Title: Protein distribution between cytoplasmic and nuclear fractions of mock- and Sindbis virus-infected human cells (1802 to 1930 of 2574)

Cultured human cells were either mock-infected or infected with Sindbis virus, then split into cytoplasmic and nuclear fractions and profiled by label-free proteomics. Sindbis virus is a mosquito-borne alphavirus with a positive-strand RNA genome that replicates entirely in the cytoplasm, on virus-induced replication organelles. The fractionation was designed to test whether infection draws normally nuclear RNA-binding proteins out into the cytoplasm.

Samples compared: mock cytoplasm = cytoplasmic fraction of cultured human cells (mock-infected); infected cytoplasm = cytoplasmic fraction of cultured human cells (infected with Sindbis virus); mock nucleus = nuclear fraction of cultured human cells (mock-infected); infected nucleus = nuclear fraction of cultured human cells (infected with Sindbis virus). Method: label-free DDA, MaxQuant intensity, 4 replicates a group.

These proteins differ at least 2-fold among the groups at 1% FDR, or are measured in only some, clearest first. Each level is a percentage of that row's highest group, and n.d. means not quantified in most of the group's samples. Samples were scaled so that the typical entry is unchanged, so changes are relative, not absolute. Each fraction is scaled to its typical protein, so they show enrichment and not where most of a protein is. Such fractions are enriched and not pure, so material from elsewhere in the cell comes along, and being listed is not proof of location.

Alpha-aminoadipic semialdehyde synthase, mitochondrial (AASS) [Q9UDR5]: mock cytoplasm = 87, infected cytoplasm = 100, mock nucleus = 16, infected nucleus = 13
Schlafen family member 11 (SLFN11) [Q7Z7L1]: mock cytoplasm = 100, infected cytoplasm = 67, mock nucleus = 6, infected nucleus = 8
X-ray repair cross-complementing protein 6 (XRCC6) [P12956]: mock cytoplasm = 33, infected cytoplasm = 44, mock nucleus = 100, infected nucleus = 69
Aldehyde dehydrogenase family 3 member A2 (ALDH3A2) [P51648]: mock cytoplasm = 100, infected cytoplasm = 97, mock nucleus = 16, infected nucleus = 31
Lysine-specific histone demethylase 1A (KDM1A) [O60341]: mock cytoplasm = 35, infected cytoplasm = 18, mock nucleus = 100, infected nucleus = 92
DNA-dependent protein kinase catalytic subunit (PRKDC) [P78527]: mock cytoplasm = 28, infected cytoplasm = 39, mock nucleus = 100, infected nucleus = 60
Serine/threonine-protein kinase PLK1 (PLK1) [P53350]: mock cytoplasm = 15, infected cytoplasm = n.d., mock nucleus = 100, infected nucleus = 26
Signal peptide peptidase (HM13) [Q8TCT9]: mock cytoplasm = 97, infected cytoplasm = 100, mock nucleus = 16, infected nucleus = 12
Nucleosome assembly protein 1-like 1 (NAP1L1) [P55209]: mock cytoplasm = 77, infected cytoplasm = 100, mock nucleus = 31, infected nucleus = 34
Large ribosomal subunit protein uL23m (MRPL23) [Q16540]: mock cytoplasm = 100, infected cytoplasm = 91, mock nucleus = 30, infected nucleus = 21
Transmembrane protein 33 (TMEM33) [P57088]: mock cytoplasm = 100, infected cytoplasm = 83, mock nucleus = 12, infected nucleus = 14
cAMP-regulated phosphoprotein 19 (ARPP19) [P56211]: mock cytoplasm = 97, infected cytoplasm = 100, mock nucleus = 20, infected nucleus = 13
60 kDa heat shock protein, mitochondrial (HSPD1) [P10809]: mock cytoplasm = 99, infected cytoplasm = 100, mock nucleus = 27, infected nucleus = 26
Isovaleryl-CoA dehydrogenase, mitochondrial (IVD) [P26440]: mock cytoplasm = 89, infected cytoplasm = 100, mock nucleus = 16, infected nucleus = 27
Girdin (CCDC88A) [Q3V6T2]: mock cytoplasm = 100, infected cytoplasm = 11, mock nucleus = n.d., infected nucleus = n.d.
Myotrophin (MTPN) [P58546]: mock cytoplasm = 97, infected cytoplasm = 100, mock nucleus = 13, infected nucleus = 12
Ubiquitin-associated protein 2 (UBAP2) [Q5T6F2]: mock cytoplasm = 91, infected cytoplasm = 100, mock nucleus = 9, infected nucleus = 11
Alpha-synuclein (SNCA) [P37840]: mock cytoplasm = 100, infected cytoplasm = 95, mock nucleus = 13, infected nucleus = 14
Non-selective voltage-gated ion channel VDAC3 (VDAC3) [Q9Y277]: mock cytoplasm = 21, infected cytoplasm = 30, mock nucleus = 100, infected nucleus = 45
DNA mismatch repair protein Msh2 (MSH2) [P43246]: mock cytoplasm = 100, infected cytoplasm = 94, mock nucleus = 29, infected nucleus = 45
Elongation factor 1-alpha 1 (EEF1A1/EEF1A1P5) [P68104]: mock cytoplasm = 71, infected cytoplasm = 100, mock nucleus = 33, infected nucleus = 39
Ras GTPase-activating protein-binding protein 2 (G3BP2) [Q9UN86]: mock cytoplasm = 24, infected cytoplasm = 20, mock nucleus = 23, infected nucleus = 100
ADP-ribosylation factor GTPase-activating protein 1 (ARFGAP1) [Q8N6T3]: mock cytoplasm = 72, infected cytoplasm = 100, mock nucleus = n.d., infected nucleus = 21
Tropomyosin alpha-3 chain (TPM3) [P06753]: mock cytoplasm = 99, infected cytoplasm = 100, mock nucleus = 43, infected nucleus = 23
NADH dehydrogenase [ubiquinone] 1 alpha subcomplex subunit 9, mitochondrial (NDUFA9) [Q16795]: mock cytoplasm = 33, infected cytoplasm = 23, mock nucleus = 100, infected nucleus = 9
Partitioning defective 3 homolog (PARD3) [Q8TEW0]: mock cytoplasm = 27, infected cytoplasm = 26, mock nucleus = 100, infected nucleus = 98
Vigilin (HDLBP) [Q00341]: mock cytoplasm = 90, infected cytoplasm = 100, mock nucleus = 58, infected nucleus = 26
V-type proton ATPase subunit G 1 (ATP6V1G1) [O75348]: mock cytoplasm = 18, infected cytoplasm = 21, mock nucleus = 47, infected nucleus = 100
Arginine/serine-rich protein PNISR (PNISR) [Q8TF01]: mock cytoplasm = 13, infected cytoplasm = 20, mock nucleus = 42, infected nucleus = 100
Protein SEC13 homolog (SEC13) [P55735]: mock cytoplasm = 36, infected cytoplasm = 27, mock nucleus = 100, infected nucleus = 85
Methylated-DNA--protein-cysteine methyltransferase (MGMT) [P16455]: mock cytoplasm = 100, infected cytoplasm = 80, mock nucleus = 8, infected nucleus = 13
Endoplasmic reticulum resident protein 29 (ERP29) [P30040]: mock cytoplasm = 99, infected cytoplasm = 100, mock nucleus = 30, infected nucleus = 25
Casein kinase I isoform alpha (CSNK1A1) [P48729]: mock cytoplasm = 22, infected cytoplasm = 18, mock nucleus = 100, infected nucleus = 97
Large ribosomal subunit protein uL3m (MRPL3) [P09001]: mock cytoplasm = 100, infected cytoplasm = 63, mock nucleus = 24, infected nucleus = 14
26S proteasome non-ATPase regulatory subunit 13 (PSMD13) [Q9UNM6]: mock cytoplasm = 84, infected cytoplasm = 100, mock nucleus = 36, infected nucleus = 15
Exportin-T (XPOT) [O43592]: mock cytoplasm = 69, infected cytoplasm = 100, mock nucleus = 17, infected nucleus = 32
Anaphase-promoting complex subunit 7 (ANAPC7) [Q9UJX3]: mock cytoplasm = 34, infected cytoplasm = 27, mock nucleus = 89, infected nucleus = 100
C-terminal-binding protein 2 (CTBP2) [P56545]: mock cytoplasm = 23, infected cytoplasm = 30, mock nucleus = 100, infected nucleus = 62
Corrinoid adenosyltransferase MMAB (MMAB) [Q96EY8]: mock cytoplasm = 83, infected cytoplasm = 100, mock nucleus = 14, infected nucleus = 18
Phosphatidylinositol 3-kinase catalytic subunit type 3 (PIK3C3) [Q8NEB9]: mock cytoplasm = 64, infected cytoplasm = 100, mock nucleus = 7, infected nucleus = n.d.
Protein unc-119 homolog B (UNC119B) [A6NIH7]: mock cytoplasm = 100, infected cytoplasm = 80, mock nucleus = 19, infected nucleus = 19
Hepatoma-derived growth factor (HDGF) [P51858]: mock cytoplasm = 100, infected cytoplasm = 98, mock nucleus = 32, infected nucleus = 29
Peroxiredoxin-5, mitochondrial (PRDX5) [P30044]: mock cytoplasm = 100, infected cytoplasm = 96, mock nucleus = 17, infected nucleus = 15
Transmembrane 9 superfamily member 2 (TM9SF2) [Q99805]: mock cytoplasm = 86, infected cytoplasm = 100, mock nucleus = n.d., infected nucleus = 12
Protein DDI1 homolog 2 (DDI2) [Q5TDH0]: mock cytoplasm = 75, infected cytoplasm = 100, mock nucleus = n.d., infected nucleus = 12
Peptidyl-prolyl cis-trans isomerase D (PPID) [Q08752]: mock cytoplasm = 100, infected cytoplasm = 98, mock nucleus = 23, infected nucleus = 20
Thioredoxin-dependent peroxide reductase, mitochondrial (PRDX3) [P30048]: mock cytoplasm = 95, infected cytoplasm = 100, mock nucleus = 23, infected nucleus = 23
NudC domain-containing protein 2 (NUDCD2) [Q8WVJ2]: mock cytoplasm = 77, infected cytoplasm = 100, mock nucleus = 8, infected nucleus = n.d.
Small ribosomal subunit protein uS5 (RPS2) [P15880]: mock cytoplasm = 38, infected cytoplasm = 47, mock nucleus = 77, infected nucleus = 100
Gamma-tubulin complex component 2 (TUBGCP2) [Q9BSJ2]: mock cytoplasm = 100, infected cytoplasm = 100, mock nucleus = 18, infected nucleus = 10
Sorting nexin-9 (SNX9) [Q9Y5X1]: mock cytoplasm = 22, infected cytoplasm = 30, mock nucleus = 100, infected nucleus = 81
PWWP domain-containing protein 2A (PWWP2A) [Q96N64]: mock cytoplasm = 16, infected cytoplasm = 24, mock nucleus = 83, infected nucleus = 100
Protein PRRC2B (PRRC2B) [Q5JSZ5]: mock cytoplasm = 18, infected cytoplasm = 19, mock nucleus = 58, infected nucleus = 100
Twinfilin-2 (TWF2) [Q6IBS0]: mock cytoplasm = 81, infected cytoplasm = 100, mock nucleus = 18, infected nucleus = 16
Gem-associated protein 4 (GEMIN4) [P57678]: mock cytoplasm = 14, infected cytoplasm = 10, mock nucleus = 22, infected nucleus = 100
Erlin-2 (ERLIN2) [O94905]: mock cytoplasm = 31, infected cytoplasm = 32, mock nucleus = 72, infected nucleus = 100
Membrane-associated progesterone receptor component 2 (PGRMC2) [O15173]: mock cytoplasm = 100, infected cytoplasm = 97, mock nucleus = 15, infected nucleus = 15
5'-AMP-activated protein kinase subunit beta-1 (PRKAB1) [Q9Y478]: mock cytoplasm = 61, infected cytoplasm = 100, mock nucleus = 13, infected nucleus = n.d.
Ras GTPase-activating-like protein IQGAP2 (IQGAP2) [Q13576]: mock cytoplasm = 78, infected cytoplasm = 100, mock nucleus = 15, infected nucleus = 16
Torsin-1A (TOR1A) [O14656]: mock cytoplasm = 90, infected cytoplasm = 100, mock nucleus = 16, infected nucleus = 39
Cytotoxic granule associated RNA binding protein TIA1 (TIA1) [P31483]: mock cytoplasm = 21, infected cytoplasm = 27, mock nucleus = 100, infected nucleus = 69
Proteasome subunit beta type-3 (PSMB3) [P49720]: mock cytoplasm = 63, infected cytoplasm = 100, mock nucleus = 24, infected nucleus = 14
Enoyl-CoA delta isomerase 2 (ECI2) [O75521]: mock cytoplasm = 100, infected cytoplasm = 94, mock nucleus = 15, infected nucleus = 16
DnaJ homolog subfamily C member 11 (DNAJC11) [Q9NVH1]: mock cytoplasm = 18, infected cytoplasm = 28, mock nucleus = 100, infected nucleus = 54
Ribonuclease 3 (DROSHA) [Q9NRR4]: mock cytoplasm = 13, infected cytoplasm = 12, mock nucleus = 100, infected nucleus = 91
Protein PRRC2C (PRRC2C) [Q9Y520]: mock cytoplasm = 40, infected cytoplasm = 31, mock nucleus = 36, infected nucleus = 100
Cyclin-dependent kinase 2 (CDK2) [P24941]: mock cytoplasm = 100, infected cytoplasm = 48, mock nucleus = 48, infected nucleus = 16
Mitochondrial-processing peptidase subunit beta (PMPCB) [O75439]: mock cytoplasm = 100, infected cytoplasm = 89, mock nucleus = 31, infected nucleus = 24
Protein timeless homolog (TIMELESS) [Q9UNS1]: mock cytoplasm = 100, infected cytoplasm = 37, mock nucleus = 62, infected nucleus = 17
Transcription initiation factor TFIID subunit 6 (TAF6) [P49848]: mock cytoplasm = 15, infected cytoplasm = 11, mock nucleus = 100, infected nucleus = 55
TRPM8 channel-associated factor 1 (TCAF1) [Q9Y4C2]: mock cytoplasm = 100, infected cytoplasm = 12, mock nucleus = 31, infected nucleus = n.d.
Hexokinase-2 (HK2) [P52789]: mock cytoplasm = 79, infected cytoplasm = 100, mock nucleus = 26, infected nucleus = 20
Gem-associated protein 8 (GEMIN8) [Q9NWZ8]: mock cytoplasm = 12, infected cytoplasm = 26, mock nucleus = n.d., infected nucleus = 100
Glycine cleavage system H protein, mitochondrial (GCSH) [P23434]: mock cytoplasm = 75, infected cytoplasm = 100, mock nucleus = 27, infected nucleus = 16
Medium-chain specific acyl-CoA dehydrogenase, mitochondrial (ACADM) [P11310]: mock cytoplasm = 100, infected cytoplasm = 97, mock nucleus = 23, infected nucleus = 18
Transcription factor BTF3 (BTF3) [P20290]: mock cytoplasm = 100, infected cytoplasm = 79, mock nucleus = 68, infected nucleus = 22
Protein transport protein Sec24C (SEC24C) [P53992]: mock cytoplasm = 100, infected cytoplasm = 98, mock nucleus = 19, infected nucleus = 18
Activated RNA polymerase II transcriptional coactivator p15 (SUB1) [P53999]: mock cytoplasm = 90, infected cytoplasm = 100, mock nucleus = 47, infected nucleus = 34
Proteasome assembly chaperone 3 (PSMG3) [Q9BT73]: mock cytoplasm = 80, infected cytoplasm = 100, mock nucleus = 13, infected nucleus = 18
Cyclin-dependent kinase 7 (CDK7) [P50613]: mock cytoplasm = 39, infected cytoplasm = 11, mock nucleus = 100, infected nucleus = 100
Phenylalanine--tRNA ligase beta subunit (FARSB) [Q9NSD9]: mock cytoplasm = 64, infected cytoplasm = 100, mock nucleus = 73, infected nucleus = 31
Calponin-2 (CNN2) [Q99439]: mock cytoplasm = 100, infected cytoplasm = 85, mock nucleus = 17, infected nucleus = n.d.
Cytoplasmic 60S subunit biogenesis factor ZNF622 (ZNF622) [Q969S3]: mock cytoplasm = 20, infected cytoplasm = 27, mock nucleus = 33, infected nucleus = 100
Tubulin gamma-1 chain (TUBG1/TUBG2) [P23258]: mock cytoplasm = 100, infected cytoplasm = 96, mock nucleus = 54, infected nucleus = 18
U6 snRNA-associated Sm-like protein LSm2 (LSM2) [Q9Y333]: mock cytoplasm = 17, infected cytoplasm = 25, mock nucleus = 100, infected nucleus = 55
Chromosome-associated kinesin KIF4A (KIF4A) [O95239]: mock cytoplasm = 39, infected cytoplasm = 27, mock nucleus = 100, infected nucleus = 85
Cystatin-C (CST3) [P01034]: mock cytoplasm = 100, infected cytoplasm = 15, mock nucleus = n.d., infected nucleus = n.d.
Eukaryotic translation initiation factor 4 gamma 1 (EIF4G1) [Q04637]: mock cytoplasm = 60, infected cytoplasm = 61, mock nucleus = 35, infected nucleus = 100
E3 ubiquitin-protein ligase AMFR (AMFR) [Q9UKV5]: mock cytoplasm = 100, infected cytoplasm = 16, mock nucleus = n.d., infected nucleus = n.d.
FAST kinase domain-containing protein 4 (TBRG4) [Q969Z0]: mock cytoplasm = 100, infected cytoplasm = 98, mock nucleus = 22, infected nucleus = 12
SURP and G-patch domain-containing protein 1 (SUGP1) [Q8IWZ8]: mock cytoplasm = 21, infected cytoplasm = 12, mock nucleus = 100, infected nucleus = 47
Sorting and assembly machinery component 50 homolog (SAMM50) [Q9Y512]: mock cytoplasm = 19, infected cytoplasm = 29, mock nucleus = 100, infected nucleus = 61
ATP-dependent RNA helicase DDX19A (DDX19A/DDX19B) [Q9NUU7]: mock cytoplasm = 87, infected cytoplasm = 100, mock nucleus = 24, infected nucleus = 24
Anaphase-promoting complex subunit 5 (ANAPC5) [Q9UJX4]: mock cytoplasm = 34, infected cytoplasm = 13, mock nucleus = 86, infected nucleus = 100
Anaphase-promoting complex subunit 10 (ANAPC10) [Q9UM13]: mock cytoplasm = 24, infected cytoplasm = 28, mock nucleus = 100, infected nucleus = 98
Replication termination factor 2 (RTF2) [Q9BY42]: mock cytoplasm = 87, infected cytoplasm = 21, mock nucleus = 100, infected nucleus = n.d.
RNA demethylase ALKBH5 (ALKBH5) [Q6P6C2]: mock cytoplasm = 24, infected cytoplasm = 28, mock nucleus = 96, infected nucleus = 100
Protein FAM50A (FAM50A) [Q14320]: mock cytoplasm = 100, infected cytoplasm = 90, mock nucleus = 48, infected nucleus = 22
Serine hydroxymethyltransferase, mitochondrial (SHMT2) [P34897]: mock cytoplasm = 100, infected cytoplasm = 99, mock nucleus = 41, infected nucleus = 32
BRISC and BRCA1-A complex member 1 (BABAM1) [Q9NWV8]: mock cytoplasm = 99, infected cytoplasm = 100, mock nucleus = 42, infected nucleus = 16
Condensin complex subunit 2 (NCAPH) [Q15003]: mock cytoplasm = 90, infected cytoplasm = 100, mock nucleus = 22, infected nucleus = 17
Neudesin (NENF) [Q9UMX5]: mock cytoplasm = 100, infected cytoplasm = 88, mock nucleus = 22, infected nucleus = 29
Putative RNA-binding protein Luc7-like 1 (LUC7L) [Q9NQ29]: mock cytoplasm = 31, infected cytoplasm = 41, mock nucleus = 95, infected nucleus = 100
1-acyl-sn-glycerol-3-phosphate acyltransferase epsilon (AGPAT5) [Q9NUQ2]: mock cytoplasm = 20, infected cytoplasm = 17, mock nucleus = 100, infected nucleus = n.d.
3'-5' exoribonuclease 1 (ERI1) [Q8IV48]: mock cytoplasm = 22, infected cytoplasm = 35, mock nucleus = 100, infected nucleus = 73
Gamma-tubulin complex component 3 (TUBGCP3) [Q96CW5]: mock cytoplasm = 65, infected cytoplasm = 100, mock nucleus = 14, infected nucleus = n.d.
Erbin (ERBIN) [Q96RT1]: mock cytoplasm = 11, infected cytoplasm = n.d., mock nucleus = 100, infected nucleus = 88
Alpha-taxilin (TXLNA) [P40222]: mock cytoplasm = 94, infected cytoplasm = 100, mock nucleus = 47, infected nucleus = 20
5'-3' exonuclease PLD3 (PLD3) [Q8IV08]: mock cytoplasm = 100, infected cytoplasm = 37, mock nucleus = 15, infected nucleus = n.d.
Eukaryotic translation initiation factor 4E (EIF4E) [P06730]: mock cytoplasm = 24, infected cytoplasm = 22, mock nucleus = 34, infected nucleus = 100
Protein CDV3 homolog (CDV3) [Q9UKY7]: mock cytoplasm = 100, infected cytoplasm = 97, mock nucleus = 32, infected nucleus = 28
Leucine-rich repeat-containing protein 41 (LRRC41) [Q15345]: mock cytoplasm = 100, infected cytoplasm = 22, mock nucleus = 41, infected nucleus = n.d.
Signal recognition particle subunit SRP54 (SRP54) [P61011]: mock cytoplasm = 98, infected cytoplasm = 100, mock nucleus = 27, infected nucleus = 10
Notchless protein homolog 1 (NLE1) [Q9NVX2]: mock cytoplasm = 31, infected cytoplasm = 44, mock nucleus = 100, infected nucleus = 32
Branched-chain-amino-acid aminotransferase, cytosolic (BCAT1) [P54687]: mock cytoplasm = 93, infected cytoplasm = 100, mock nucleus = 8, infected nucleus = n.d.
Actin-related protein 2/3 complex subunit 4 (ARPC4) [P59998]: mock cytoplasm = 35, infected cytoplasm = 41, mock nucleus = 91, infected nucleus = 100
ER membrane protein complex subunit 8 (EMC8) [O43402]: mock cytoplasm = 100, infected cytoplasm = 99, mock nucleus = 18, infected nucleus = n.d.
DNA repair protein RAD51 homolog 3 (RAD51C) [O43502]: mock cytoplasm = 6, infected cytoplasm = n.d., mock nucleus = 88, infected nucleus = 100
Eukaryotic translation initiation factor 2 subunit 2 (EIF2S2) [P20042]: mock cytoplasm = 33, infected cytoplasm = 42, mock nucleus = 100, infected nucleus = 100
Cytochrome c oxidase assembly factor 3 homolog, mitochondrial (COA3) [Q9Y2R0]: mock cytoplasm = 100, infected cytoplasm = 75, mock nucleus = 38, infected nucleus = 15
Anaphase-promoting complex subunit 1 (ANAPC1) [Q9H1A4]: mock cytoplasm = 22, infected cytoplasm = 39, mock nucleus = 95, infected nucleus = 100
High mobility group protein B1 (HMGB1) [P09429]: mock cytoplasm = 89, infected cytoplasm = 100, mock nucleus = 34, infected nucleus = 31
Small ribosomal subunit protein uS11 (RPS14) [P62263]: mock cytoplasm = 35, infected cytoplasm = 37, mock nucleus = 98, infected nucleus = 100
Large ribosomal subunit protein uL18 (RPL5) [P46777]: mock cytoplasm = 28, infected cytoplasm = 41, mock nucleus = 88, infected nucleus = 100
RuvB-like 2 (RUVBL2) [Q9Y230]: mock cytoplasm = 36, infected cytoplasm = 41, mock nucleus = 85, infected nucleus = 100
Methylthioribose-1-phosphate isomerase (MRI1) [Q9BV20]: mock cytoplasm = 80, infected cytoplasm = 100, mock nucleus = 27, infected nucleus = 23
Importin-9 (IPO9) [Q96P70]: mock cytoplasm = 74, infected cytoplasm = 100, mock nucleus = 22, infected nucleus = 31
Syntaxin-12 (STX12) [Q86Y82]: mock cytoplasm = 89, infected cytoplasm = 100, mock nucleus = 35, infected nucleus = 15
La-related protein 1 (LARP1) [Q6PKG0]: mock cytoplasm = 43, infected cytoplasm = 31, mock nucleus = 38, infected nucleus = 100